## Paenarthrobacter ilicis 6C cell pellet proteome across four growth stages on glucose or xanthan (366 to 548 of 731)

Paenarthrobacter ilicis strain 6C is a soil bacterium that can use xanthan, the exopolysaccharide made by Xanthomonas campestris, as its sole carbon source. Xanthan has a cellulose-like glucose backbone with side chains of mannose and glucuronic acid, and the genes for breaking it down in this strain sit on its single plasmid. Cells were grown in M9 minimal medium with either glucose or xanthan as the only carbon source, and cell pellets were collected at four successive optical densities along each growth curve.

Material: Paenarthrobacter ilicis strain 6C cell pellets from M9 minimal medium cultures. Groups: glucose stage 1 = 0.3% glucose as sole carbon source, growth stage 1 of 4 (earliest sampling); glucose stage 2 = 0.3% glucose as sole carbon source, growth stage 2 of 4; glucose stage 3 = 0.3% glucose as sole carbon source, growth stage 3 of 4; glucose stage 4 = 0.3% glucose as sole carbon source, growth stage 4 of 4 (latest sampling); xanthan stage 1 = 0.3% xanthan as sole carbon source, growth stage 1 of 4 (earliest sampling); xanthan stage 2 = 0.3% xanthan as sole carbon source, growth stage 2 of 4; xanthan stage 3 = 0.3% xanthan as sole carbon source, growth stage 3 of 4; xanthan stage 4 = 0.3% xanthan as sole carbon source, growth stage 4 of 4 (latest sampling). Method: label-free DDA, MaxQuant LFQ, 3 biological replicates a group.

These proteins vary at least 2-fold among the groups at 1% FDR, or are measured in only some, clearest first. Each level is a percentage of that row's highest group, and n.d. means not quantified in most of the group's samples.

| gene or accession | name | glucose stage 1 | glucose stage 2 | glucose stage 3 | glucose stage 4 | xanthan stage 1 | xanthan stage 2 | xanthan stage 3 | xanthan stage 4 |
| --- | --- | --- | --- | --- | --- | --- | --- | --- | --- |
| chromosome_prot_GMCHHGAN_002892_2825[loc | hypothetical protein | 84 | 100 | 57 | 47 | 84 | 46 | 38 | 32 |
| chromosome_prot_GMCHHGAN_002173_2121[loc | beta-ketoacyl synthase | 100 | 82 | 79 | 88 | 57 | 49 | 55 | 36 |
| rplR | 50S ribosomal protein L18 | 73 | 91 | 95 | 100 | 25 | 36 | 39 | 35 |
| chromosome_prot_GMCHHGAN_002297_2240[loc | MBL fold metallo-hydrolase | 42 | 32 | 34 | 63 | 51 | 97 | 92 | 100 |
| chromosome_prot_GMCHHGAN_002304_2247[loc | DUF3039 domain-containing protein | 99 | 88 | 76 | 42 | 100 | 55 | 53 | 29 |
| chromosome_prot_GMCHHGAN_002768_2702[loc | MOSC domain-containing protein | 51 | n.d. | 52 | 31 | n.d. | 100 | 67 | 25 |
| pPANIL_6C_prot_GMCHHGAN_003813_3737[locu | hypothetical protein | 97 | 76 | 74 | 21 | 100 | 98 | 76 | 67 |
| chromosome_prot_GMCHHGAN_001088_1062[loc | ABC transporter substrate-binding protein | 30 | 24 | 23 | 100 | 31 | 71 | 47 | 51 |
| chromosome_prot_GMCHHGAN_001662_1620[loc | glutamate synthase subunit beta | 78 | 90 | 100 | 37 | 79 | 30 | 40 | 43 |
| chromosome_prot_GMCHHGAN_000564_551[locu | DNA polymerase III subunit gamma and tau | 100 | 90 | 84 | 44 | 55 | 42 | 33 | 40 |
| chromosome_prot_GMCHHGAN_003147_3079[loc | STAS domain-containing protein | 54 | 48 | 37 | 45 | 76 | 70 | 77 | 100 |
| chromosome_prot_GMCHHGAN_002352_2294[loc | M4 family metallopeptidase | 30 | 33 | 38 | 100 | 31 | 94 | 76 | 74 |
| prcA | proteasome subunit alpha | 20 | 35 | 30 | 100 | 39 | 58 | 52 | 55 |
| pPANIL_6C_prot_GMCHHGAN_003816_3740[locu | hypothetical protein | n.d. | n.d. | n.d. | 24 | 39 | 100 | n.d. | n.d. |
| speB | agmatinase | 45 | 46 | 46 | 66 | 37 | 94 | 97 | 100 |
| chromosome_prot_GMCHHGAN_002231_2177[loc | MBL fold metallo-hydrolase | 41 | 39 | 34 | 36 | 36 | 86 | 82 | 100 |
| mmsB | 3-hydroxyisobutyrate dehydrogenase | 39 | 40 | 32 | 64 | 56 | 100 | 92 | 90 |
| chromosome_prot_GMCHHGAN_001287_1258[loc | glycosyltransferase | 79 | 96 | 100 | 67 | 54 | 34 | 38 | 26 |
| chromosome_prot_GMCHHGAN_001148_1122[loc | ABC-F family ATP-binding cassette domain-containing protein | 80 | 80 | 86 | 72 | 100 | 54 | 46 | 36 |
| chromosome_prot_GMCHHGAN_000860_836[locu | siderophore-interacting protein | 30 | 35 | 39 | 26 | 100 | n.d. | n.d. | n.d. |
| chromosome_prot_GMCHHGAN_001899_1856[loc | transglutaminase N-terminal domain-containing protein | 41 | 50 | 75 | 100 | 26 | 33 | 37 | 41 |
| chromosome_prot_GMCHHGAN_002961_2894[loc | ABC transporter substrate-binding protein | n.d. | n.d. | n.d. | 28 | 30 | 100 | 69 | 85 |
| chromosome_prot_GMCHHGAN_003162_3094[loc | DUF3073 domain-containing protein | 100 | 69 | 65 | 33 | 66 | 45 | 32 | 25 |
| chromosome_prot_GMCHHGAN_000278_268[locu | fructose-specific PTS transporter subunit EIIC | 38 | 34 | 52 | 98 | 41 | 94 | 93 | 100 |
| chromosome_prot_GMCHHGAN_001440_1407[loc | NUDIX domain-containing protein | 47 | 49 | 39 | 38 | 40 | 94 | 85 | 100 |
| chromosome_prot_GMCHHGAN_000662_647[locu | DUF4232 domain-containing protein | 45 | 49 | 89 | 100 | 60 | 43 | 36 | 26 |
| chromosome_prot_GMCHHGAN_002456_2397[loc | PspA/IM30 family protein | 52 | 47 | 38 | 33 | 43 | 100 | 89 | 88 |
| chromosome_prot_GMCHHGAN_002804_2737[loc | hypothetical protein | n.d. | n.d. | n.d. | 34 | n.d. | 84 | 77 | 100 |
| treY | malto-oligosyltrehalose synthase | 32 | 24 | 34 | 85 | 50 | 56 | 88 | 100 |
| chromosome_prot_GMCHHGAN_002438_2379[loc | ABC transporter substrate-binding protein | 23 | 27 | 27 | 100 | 36 | 58 | 47 | 43 |
| chromosome_prot_GMCHHGAN_000518_505[locu | TetR/AcrR family transcriptional regulator | 36 | 39 | 35 | 38 | 39 | 63 | 78 | 100 |
| rpsQ | 30S ribosomal protein S17 | 73 | 100 | 91 | 56 | 84 | 23 | 38 | 39 |
| chromosome_prot_GMCHHGAN_001931_1887[loc | PAC2 family protein | 48 | 35 | 41 | 68 | 74 | 100 | 87 | 87 |
| chromosome_prot_GMCHHGAN_000165_156[locu | hypothetical protein | 23 | n.d. | 28 | 57 | 100 | 60 | 44 | 48 |
| chromosome_prot_GMCHHGAN_001838_1795[loc | N-acetyltransferase family protein | 79 | 78 | 76 | 37 | 100 | 62 | 70 | 54 |
| chromosome_prot_GMCHHGAN_002743_2680[loc | glycoside hydrolase family 13 protein | 100 | 62 | 51 | 33 | 42 | 47 | 36 | 34 |
| rbfA | 30S ribosome-binding factor RbfA | 100 | 90 | 79 | 68 | 78 | 42 | 37 | 31 |
| chromosome_prot_GMCHHGAN_000625_610[locu | hypothetical protein | 37 | 35 | 29 | 71 | 52 | 80 | 83 | 100 |
| chromosome_prot_GMCHHGAN_002310_2253[loc | hypothetical protein | 47 | 52 | 42 | 53 | 65 | 79 | 98 | 100 |
| chromosome_prot_GMCHHGAN_003394_3319[loc | hypothetical protein | 100 | 68 | 52 | 40 | 50 | 53 | 22 | 19 |
| chromosome_prot_GMCHHGAN_001214_1187[loc | AAA family ATPase | 53 | 55 | 49 | 33 | 100 | 69 | 51 | 42 |
| rpsA | 30S ribosomal protein S1 | 87 | 87 | 92 | 76 | 100 | 57 | 50 | 38 |
| nrdF | class 1b ribonucleoside-diphosphate reductase subunit beta | 100 | 98 | 95 | 56 | 76 | 44 | 46 | 39 |
| eno | phosphopyruvate hydratase | 100 | 92 | 83 | 82 | 91 | 52 | 51 | 42 |
| chromosome_prot_GMCHHGAN_003542_3467[loc | SDR family oxidoreductase | n.d. | n.d. | n.d. | 51 | 34 | 85 | 81 | 100 |
| chromosome_prot_GMCHHGAN_000206_196[locu | ABC transporter substrate-binding protein | 68 | 83 | 70 | 65 | 100 | 51 | 35 | n.d. |
| chromosome_prot_GMCHHGAN_000922_897[locu | substrate-binding domain-containing protein | 43 | 50 | 47 | 68 | 43 | 89 | 76 | 100 |
| chromosome_prot_GMCHHGAN_001618_1583[loc | low specificity L-threonine aldolase | 75 | 100 | 87 | 34 | 95 | 55 | 78 | 62 |
| chromosome_prot_GMCHHGAN_002518_2457[loc | RNB domain-containing ribonuclease | 34 | 34 | 38 | 65 | 38 | 58 | 82 | 100 |
| chromosome_prot_GMCHHGAN_002749_2686[loc | SDR family oxidoreductase | 45 | 43 | 30 | 36 | 52 | 93 | 74 | 100 |
| chromosome_prot_GMCHHGAN_003248_3180[loc | methyltransferase domain-containing protein | 31 | 29 | 31 | 100 | 53 | 72 | 57 | 68 |
| chromosome_prot_GMCHHGAN_001950_1906[loc | RNA polymerase-binding protein RbpA | 100 | 76 | 73 | 31 | 95 | 64 | 51 | 52 |
| chromosome_prot_GMCHHGAN_002574_2513[loc | ABC transporter ATP-binding protein | 47 | 41 | 48 | 82 | 39 | 78 | 99 | 100 |
| chromosome_prot_GMCHHGAN_002553_2492[loc | ABC transporter permease | 70 | 57 | 97 | 100 | 35 | 45 | 32 | 26 |
| chromosome_prot_GMCHHGAN_000252_242[locu | nucleotidyl transferase AbiEii/AbiGii toxin family protein | 43 | 46 | 30 | 46 | 83 | 82 | 83 | 100 |
| chromosome_prot_GMCHHGAN_001446_1413[loc | MmgE/PrpD family protein | 100 | 77 | 80 | 91 | 53 | 45 | 44 | 34 |
| chromosome_prot_GMCHHGAN_001841_1798[loc | trans-aconitate 2-methyltransferase | 31 | 34 | 37 | 66 | 38 | 100 | 94 | 78 |
| chromosome_prot_GMCHHGAN_000805_781[locu | flagellar assembly protein FliW | 100 | 82 | 57 | n.d. | 53 | n.d. | 33 | 27 |
| chromosome_prot_GMCHHGAN_000195_185[locu | cyclase family protein | 58 | 54 | 48 | 50 | 44 | 88 | 100 | 92 |
| chromosome_prot_GMCHHGAN_000251_241[locu | hypothetical protein | 76 | 52 | 40 | 23 | 40 | 100 | 59 | 89 |
| chromosome_prot_GMCHHGAN_003050_2982[loc | NAD-dependent malic enzyme | 98 | 90 | 100 | 22 | 40 | 50 | 31 | 30 |
| chromosome_prot_GMCHHGAN_000936_911[locu | thiamine pyrophosphate-binding protein | 40 | 49 | 49 | 54 | 36 | 93 | 91 | 100 |
| chromosome_prot_GMCHHGAN_001694_1651[loc | family 78 glycoside hydrolase catalytic domain | 36 | 69 | 54 | 42 | 23 | 69 | 84 | 100 |
| chromosome_prot_GMCHHGAN_003464_3389[loc | PTS mannitol transporter subunit IICBA | 42 | 44 | 56 | 100 | 34 | 77 | 78 | 78 |
| chromosome_prot_GMCHHGAN_000446_433[locu | acyl-CoA dehydrogenase family protein | n.d. | 32 | n.d. | 61 | 46 | 60 | 93 | 100 |
| chromosome_prot_GMCHHGAN_000247_237[locu | hypothetical protein | 80 | 90 | 64 | 31 | 100 | 65 | 39 | 38 |
| chromosome_prot_GMCHHGAN_002275_2218[loc | alpha/beta fold hydrolase | 39 | 36 | 37 | 49 | 76 | 76 | 76 | 100 |
| thrB | homoserine kinase | 100 | 91 | 72 | 67 | 92 | 58 | 51 | 41 |
| chromosome_prot_GMCHHGAN_000556_543[locu | DUF4193 domain-containing protein | 100 | 68 | 70 | 54 | 90 | 77 | 40 | 24 |
| chromosome_prot_GMCHHGAN_000107_104[locu | zinc-dependent metalloprotease | 45 | 40 | 41 | 61 | 48 | 100 | 99 | 67 |
| chromosome_prot_GMCHHGAN_000328_318[locu | DUF6855 family protein | n.d. | n.d. | n.d. | 39 | n.d. | 78 | 59 | 100 |
| chromosome_prot_GMCHHGAN_002435_2376[loc | ABC transporter ATP-binding protein | n.d. | 47 | 57 | 100 | n.d. | 34 | n.d. | 29 |
| chromosome_prot_GMCHHGAN_000306_296[locu | EAL domain-containing protein | 100 | 72 | 78 | 47 | 64 | 64 | 51 | 35 |
| chromosome_prot_GMCHHGAN_002580_2519[loc | nitronate monooxygenase | 53 | n.d. | 29 | 54 | n.d. | 83 | 90 | 100 |
| chromosome_prot_GMCHHGAN_002322_2265[loc | F0F1 ATP synthase subunit gamma | 65 | 88 | 100 | 96 | 45 | 38 | 40 | 31 |
| pPANIL_6C_prot_GMCHHGAN_003854_3778[locu | ThuA domain-containing protein | n.d. | n.d. | n.d. | n.d. | n.d. | 100 | 57 | 33 |
| chromosome_prot_GMCHHGAN_003218_3150[loc | hypothetical protein | 100 | 45 | 42 | 30 | 23 | 44 | 25 | 27 |
| epsC | serine O-acetyltransferase EpsC | 66 | 100 | 65 | 73 | 67 | 36 | 37 | 21 |
| chromosome_prot_GMCHHGAN_002661_2599[loc | adenylate kinase | 100 | 93 | 67 | 47 | 84 | 50 | 39 | 34 |
| rpe | ribulose-phosphate 3-epimerase | 62 | 60 | 48 | 55 | 100 | 30 | 31 | 30 |
| chromosome_prot_GMCHHGAN_001026_1001[loc | FAD-dependent oxidoreductase | 32 | 35 | 47 | 100 | 48 | 78 | 74 | 92 |
| rpsO | 30S ribosomal protein S15 | 100 | 87 | 65 | 54 | 43 | 32 | 30 | 25 |
| proC | pyrroline-5-carboxylate reductase | 55 | 53 | 42 | 50 | 57 | 85 | 84 | 100 |
| chromosome_prot_GMCHHGAN_001070_1045[loc | BMP family protein | 35 | 35 | 35 | 100 | 27 | 53 | 44 | 50 |
| chromosome_prot_GMCHHGAN_003392_3317[loc | acyl-CoA dehydrogenase family protein | n.d. | n.d. | n.d. | 100 | 20 | 33 | 46 | 73 |
| chromosome_prot_GMCHHGAN_003152_3084[loc | alanine--glyoxylate aminotransferase family protein | 39 | 48 | 48 | 100 | 58 | 92 | 73 | 80 |
| chromosome_prot_GMCHHGAN_001115_1089[loc | DUF4245 domain-containing protein | 79 | 69 | 70 | 54 | 100 | 65 | 51 | 40 |
| chromosome_prot_GMCHHGAN_001495_1461[loc | FtsQ-type POTRA domain-containing protein | 100 | 84 | 82 | 53 | 86 | 43 | 38 | 35 |
| chromosome_prot_GMCHHGAN_003694_3619[loc | hydroxymethylglutaryl-CoA lyase | n.d. | 35 | 34 | 49 | 32 | 64 | 79 | 100 |
| chromosome_prot_GMCHHGAN_002462_2401[loc | zinc-dependent metalloprotease | 60 | 54 | 44 | 38 | 77 | 100 | 80 | 85 |
| chromosome_prot_GMCHHGAN_002111_2065[loc | folylpolyglutamate synthase/dihydrofolate synthase family protein | 61 | 50 | 73 | 100 | 65 | 34 | 45 | 41 |
| chromosome_prot_GMCHHGAN_001249_1222[loc | NAD(P)/FAD-dependent oxidoreductase | 40 | 44 | 43 | 64 | 67 | 65 | 87 | 100 |
| ribB | 3,4-dihydroxy-2-butanone-4-phosphate synthase | 100 | 87 | 86 | 55 | 84 | 46 | 43 | 46 |
| chromosome_prot_GMCHHGAN_002536_2475[loc | amino acid ABC transporter ATP-binding protein | 39 | 52 | 56 | 100 | 48 | 45 | 31 | 38 |
| chromosome_prot_GMCHHGAN_003319_3250[loc | group II truncated hemoglobin | 36 | 34 | 26 | 99 | 38 | 79 | 100 | 94 |
| chromosome_prot_GMCHHGAN_001696_1653[loc | glycoside hydrolase family 43 protein | 41 | 51 | 42 | 44 | 40 | 100 | 82 | 90 |
| chromosome_prot_GMCHHGAN_000398_385[locu | Asp23/Gls24 family envelope stress response protein | 36 | 41 | 42 | 100 | 54 | 85 | 75 | 83 |
| chromosome_prot_GMCHHGAN_003282_3214[loc | O-succinylhomoserine sulfhydrylase | 82 | 96 | 100 | 52 | 46 | 37 | 58 | 44 |
| gltB | glutamate synthase large subunit | 65 | 83 | 100 | 30 | 34 | 22 | 32 | 24 |
| chromosome_prot_GMCHHGAN_002303_2246[loc | DEAD/DEAH box helicase | 100 | 84 | 99 | n.d. | 35 | n.d. | n.d. | n.d. |
| chromosome_prot_GMCHHGAN_001497_1463[loc | polyphenol oxidase family protein | 33 | 34 | 37 | 76 | 46 | 82 | 76 | 100 |
| chromosome_prot_GMCHHGAN_003253_3185[loc | aldo/keto reductase | 51 | 45 | 45 | 65 | 68 | 100 | 96 | 96 |
| rpsC | 30S ribosomal protein S3 | 70 | 100 | 92 | 99 | 24 | 36 | 31 | 33 |
| chromosome_prot_GMCHHGAN_002921_2854[loc | 3-hydroxyacyl-CoA dehydrogenase family protein | 32 | 36 | 52 | 100 | 35 | 34 | 43 | 34 |
| chromosome_prot_GMCHHGAN_001134_1108[loc | TIGR01906 family membrane protein | 100 | 68 | 57 | 66 | 54 | 44 | 32 | 39 |
| chromosome_prot_GMCHHGAN_002896_2829[loc | hypothetical protein | 100 | 62 | 62 | n.d. | 40 | n.d. | n.d. | n.d. |
| chromosome_prot_GMCHHGAN_000298_288[locu | MarR family winged helix-turn-helix transcriptional regulator | 84 | 86 | 77 | 24 | 100 | 47 | 55 | 37 |
| chromosome_prot_GMCHHGAN_002519_2458[loc | DEAD/DEAH box helicase | 71 | 100 | 91 | 58 | 50 | 34 | 42 | 56 |
| chromosome_prot_GMCHHGAN_001619_1584[loc | SDR family NAD(P)-dependent oxidoreductase | 51 | n.d. | 44 | 48 | 72 | 99 | 91 | 100 |
| chromosome_prot_GMCHHGAN_001952_1908[loc | NfeD family protein | n.d. | n.d. | n.d. | 100 | n.d. | n.d. | 28 | n.d. |
| chromosome_prot_GMCHHGAN_002069_2025[loc | SOS response-associated peptidase | n.d. | n.d. | 44 | 52 | 30 | 88 | 79 | 100 |
| chromosome_prot_GMCHHGAN_003407_3332[loc | FadR/GntR family transcriptional regulator | 37 | 32 | 30 | 79 | 64 | 93 | 87 | 100 |
| chromosome_prot_GMCHHGAN_002584_2523[loc | Lrp/AsnC family transcriptional regulator | 32 | 41 | 40 | 100 | 62 | 77 | 86 | 78 |
| chromosome_prot_GMCHHGAN_000517_504[locu | alpha/beta fold hydrolase | 47 | 63 | 73 | 95 | 31 | 80 | 93 | 100 |
| chromosome_prot_GMCHHGAN_000465_452[locu | Gfo/Idh/MocA family protein | 30 | 31 | 39 | n.d. | n.d. | 44 | 100 | 91 |
| chromosome_prot_GMCHHGAN_002325_2268[loc | F0F1 ATP synthase subunit B | 93 | 69 | 61 | 44 | 100 | 43 | 37 | 35 |
| pPANIL_6C_prot_GMCHHGAN_003811_3735[locu | ArsR/SmtB family transcription factor | 90 | 100 | 85 | n.d. | 80 | 62 | 45 | 36 |
| hutI | imidazolonepropionase | n.d. | 37 | 50 | 80 | 53 | 96 | 89 | 100 |
| chromosome_prot_GMCHHGAN_002160_2109[loc | D-2-hydroxyacid dehydrogenase | 71 | 65 | 56 | 50 | 100 | 56 | 51 | 37 |
| chromosome_prot_GMCHHGAN_002128_2080[loc | OsmC family protein | 40 | 36 | 36 | 61 | 59 | 79 | 94 | 100 |
| chromosome_prot_GMCHHGAN_001355_1325[loc | polyribonucleotide nucleotidyltransferase | 80 | 84 | 100 | 87 | 64 | 45 | 47 | 39 |
| ftsZ | cell division protein FtsZ | 87 | 79 | 55 | 44 | 100 | 62 | 70 | 48 |
| chromosome_prot_GMCHHGAN_001949_1905[loc | polyprenol monophosphomannose synthase | 73 | 95 | 100 | 79 | 67 | 44 | 35 | 39 |
| araA | L-arabinose isomerase | 58 | 67 | 82 | 86 | 40 | 66 | 93 | 100 |
| chromosome_prot_GMCHHGAN_001717_1674[loc | flavin reductase family protein | 76 | 100 | 97 | n.d. | 75 | 53 | 35 | n.d. |
| hemC | hydroxymethylbilane synthase | 90 | 100 | 85 | 63 | 70 | 43 | 54 | 45 |
| pPANIL_6C_prot_GMCHHGAN_003839_3763[locu | LacI family DNA-binding transcriptional regulator | 43 | 52 | 47 | 70 | 59 | 81 | 84 | 100 |
| chromosome_prot_GMCHHGAN_001208_1181[loc | SDR family oxidoreductase | 35 | 47 | 42 | n.d. | 76 | 88 | 100 | 97 |
| chromosome_prot_GMCHHGAN_001690_1647[loc | glucose 1-dehydrogenase | 44 | 45 | 57 | 100 | 35 | 40 | 51 | 60 |
| paaK | phenylacetate--CoA ligase PaaK | n.d. | n.d. | n.d. | 100 | n.d. | 27 | 38 | 62 |
| chromosome_prot_GMCHHGAN_002578_2517[loc | pirin family protein | 47 | 43 | 43 | 37 | 50 | 72 | 74 | 100 |
| chromosome_prot_GMCHHGAN_001626_1591[loc | sulfurtransferase | 83 | 83 | 95 | 62 | 100 | 44 | 52 | 60 |
| chromosome_prot_GMCHHGAN_003242_3174[loc | TetR/AcrR family transcriptional regulator | 100 | 86 | 83 | 57 | 57 | 55 | 53 | 40 |
| chromosome_prot_GMCHHGAN_003679_3604[loc | hypothetical protein | 81 | 69 | 60 | 49 | 100 | 39 | 44 | 48 |
| chromosome_prot_GMCHHGAN_000627_612[locu | ABC transporter ATP-binding protein | 48 | 51 | 57 | 100 | 50 | 42 | 29 | n.d. |
| chromosome_prot_GMCHHGAN_000602_587[locu | sugar phosphate isomerase/epimerase family protein | 90 | 64 | 62 | 51 | 31 | 63 | 100 | 79 |
| rplB | 50S ribosomal protein L2 | 68 | 95 | 100 | 89 | 43 | 42 | 34 | 33 |
| ggt | gamma-glutamyltransferase | 38 | 40 | 59 | 57 | 100 | 32 | 24 | 58 |
| chromosome_prot_GMCHHGAN_000356_346[locu | SDR family oxidoreductase | 84 | 100 | 75 | 41 | 78 | 48 | 59 | 42 |
| rpmC | 50S ribosomal protein L29 | 92 | 81 | 80 | 59 | 100 | 52 | 43 | 38 |
| rpmH | 50S ribosomal protein L34 | 77 | 99 | 100 | 76 | 34 | 37 | 40 | 33 |
| rpsB | 30S ribosomal protein S2 | 94 | 92 | 100 | 68 | 90 | 59 | 54 | 44 |
| chromosome_prot_GMCHHGAN_003598_3523[loc | acetyl-CoA C-acyltransferase | 90 | 100 | 85 | 80 | 45 | 84 | 83 | 78 |
| rplJ | 50S ribosomal protein L10 | 100 | 92 | 68 | 42 | 53 | 40 | 41 | 40 |
| gatC | Asp-tRNA(Asn)/Glu-tRNA(Gln) amidotransferase subunit GatC | 90 | 59 | 63 | 36 | 100 | 51 | 30 | 27 |
| chromosome_prot_GMCHHGAN_001034_1009[loc | ROK family transcriptional regulator | 45 | 100 | 87 | 54 | n.d. | 45 | 41 | 37 |
| nagB | glucosamine-6-phosphate deaminase | 67 | 55 | 56 | 83 | 34 | 100 | 82 | 90 |
| chromosome_prot_GMCHHGAN_002767_2701[loc | DEAD/DEAH box helicase | 100 | 98 | 74 | 41 | 94 | 47 | 69 | 52 |
| chromosome_prot_GMCHHGAN_001312_1282[loc | NAD-dependent epimerase/dehydratase family protein | 62 | 61 | 63 | 77 | 42 | 60 | 83 | 100 |
| chromosome_prot_GMCHHGAN_002511_2450[loc | TetR/AcrR family transcriptional regulator | 46 | 32 | 39 | 67 | 70 | 100 | 68 | 75 |
| pyk | pyruvate kinase | 78 | 70 | 80 | 100 | 38 | 50 | 56 | 55 |
| chromosome_prot_GMCHHGAN_000779_755[locu | helix-turn-helix domain-containing protein | 100 | 68 | 75 | 35 | 54 | 60 | 49 | n.d. |
| chromosome_prot_GMCHHGAN_003350_3281[loc | LLM class flavin-dependent oxidoreductase | 69 | 60 | 44 | n.d. | 100 | n.d. | n.d. | n.d. |
| chromosome_prot_GMCHHGAN_002543_2482[loc | hypothetical protein | n.d. | n.d. | n.d. | 45 | 34 | 75 | 66 | 100 |
| chromosome_prot_GMCHHGAN_001664_1622[loc | response regulator | 100 | 90 | 82 | 97 | 93 | 65 | 64 | 36 |
| chromosome_prot_GMCHHGAN_002301_2244[loc | nicotinate phosphoribosyltransferase | 38 | 40 | 40 | 61 | 57 | 64 | 72 | 100 |
| chromosome_prot_GMCHHGAN_000104_101[locu | hypothetical protein | 73 | 62 | 60 | 27 | 69 | 74 | 100 | 73 |
| chromosome_prot_GMCHHGAN_003706_3631[loc | single-stranded DNA-binding protein | 96 | 100 | 75 | 76 | 56 | 39 | 52 | 39 |
| coaBC | bifunctional phosphopantothenoylcysteine decarboxylase/phosphopantothenate--cysteine ligase CoaBC | 47 | 57 | 55 | 47 | 48 | 65 | 91 | 100 |
| chromosome_prot_GMCHHGAN_003635_3560[loc | WXG100 family type VII secretion target | 75 | 57 | 59 | 33 | 80 | 100 | 92 | 87 |
| chromosome_prot_GMCHHGAN_001893_1850[loc | type B 50S ribosomal protein L31 | 100 | 97 | 66 | 35 | 47 | 45 | 39 | 42 |
| glyA | serine hydroxymethyltransferase | 78 | 77 | 87 | 100 | 75 | 62 | 55 | 46 |
| chromosome_prot_GMCHHGAN_000131_122[locu | alpha/beta hydrolase | 44 | 37 | 38 | 67 | 77 | 100 | 82 | 91 |
| rplT | 50S ribosomal protein L20 | 82 | 88 | 100 | 66 | 51 | 36 | 38 | 32 |
| chromosome_prot_GMCHHGAN_001874_1831[loc | metal-sulfur cluster assembly factor | 100 | 96 | 77 | 36 | 43 | 64 | 45 | 37 |
| chromosome_prot_GMCHHGAN_001129_1103[loc | Trm112 family protein | 100 | 72 | 58 | 29 | 84 | 60 | 39 | 47 |
| chromosome_prot_GMCHHGAN_000438_425[locu | enoyl-CoA hydratase/isomerase family protein | 41 | 46 | 36 | 52 | 72 | 100 | 74 | 86 |
| chromosome_prot_GMCHHGAN_003053_2985[loc | bifunctional allantoicase/(S)-ureidoglycine aminohydrolase | 39 | 62 | 67 | 100 | 40 | 69 | 83 | 90 |
| rplQ | 50S ribosomal protein L17 | 93 | 100 | 80 | 82 | 58 | 50 | 42 | 34 |
| tig | trigger factor | 100 | 75 | 61 | 45 | 38 | 52 | 33 | 38 |
| mscL | large conductance mechanosensitive channel protein MscL | 66 | 61 | 74 | 100 | 48 | 56 | 45 | 38 |
| chromosome_prot_GMCHHGAN_001451_1418[loc | ParA family protein | 82 | 89 | 85 | 40 | 100 | 70 | 70 | 40 |
| pheS | phenylalanine--tRNA ligase subunit alpha | 69 | 62 | 61 | 48 | 100 | 65 | 55 | 38 |
| fliS | flagellar export chaperone FliS | 100 | 76 | 74 | n.d. | 49 | n.d. | n.d. | n.d. |
| chromosome_prot_GMCHHGAN_001906_1863[loc | 3-oxoacyl-ACP reductase | 35 | n.d. | 58 | 93 | n.d. | 67 | 86 | 100 |
| chromosome_prot_GMCHHGAN_000081_78[locus | SDR family NAD(P)-dependent oxidoreductase | 40 | 37 | 40 | 73 | 52 | 78 | 63 | 100 |
| chromosome_prot_GMCHHGAN_000704_686[locu | prolyl oligopeptidase family protein | 81 | 93 | 99 | 83 | 100 | 72 | 58 | 46 |
| hflX |  | 78 | 69 | 62 | 47 | 100 | 62 | 44 | 45 |
| chromosome_prot_GMCHHGAN_000137_128[locu | ATP-dependent Clp protease ATP-binding subunit | 74 | 76 | 73 | 41 | 100 | 74 | 71 | 64 |
| chromosome_prot_GMCHHGAN_001258_1231[loc | VOC family protein | 100 | 91 | 84 | 56 | 71 | 41 | 50 | 42 |
| chromosome_prot_GMCHHGAN_002951_2884[loc | helix-turn-helix domain-containing protein | 36 | 36 | n.d. | 89 | n.d. | 100 | 67 | 54 |
| chromosome_prot_GMCHHGAN_000466_453[locu | LacI family DNA-binding transcriptional regulator | 53 | 49 | 56 | 73 | 100 | 81 | 84 | 90 |
| dnaK | molecular chaperone DnaK | 60 | 58 | 57 | 49 | 100 | 46 | 38 | 34 |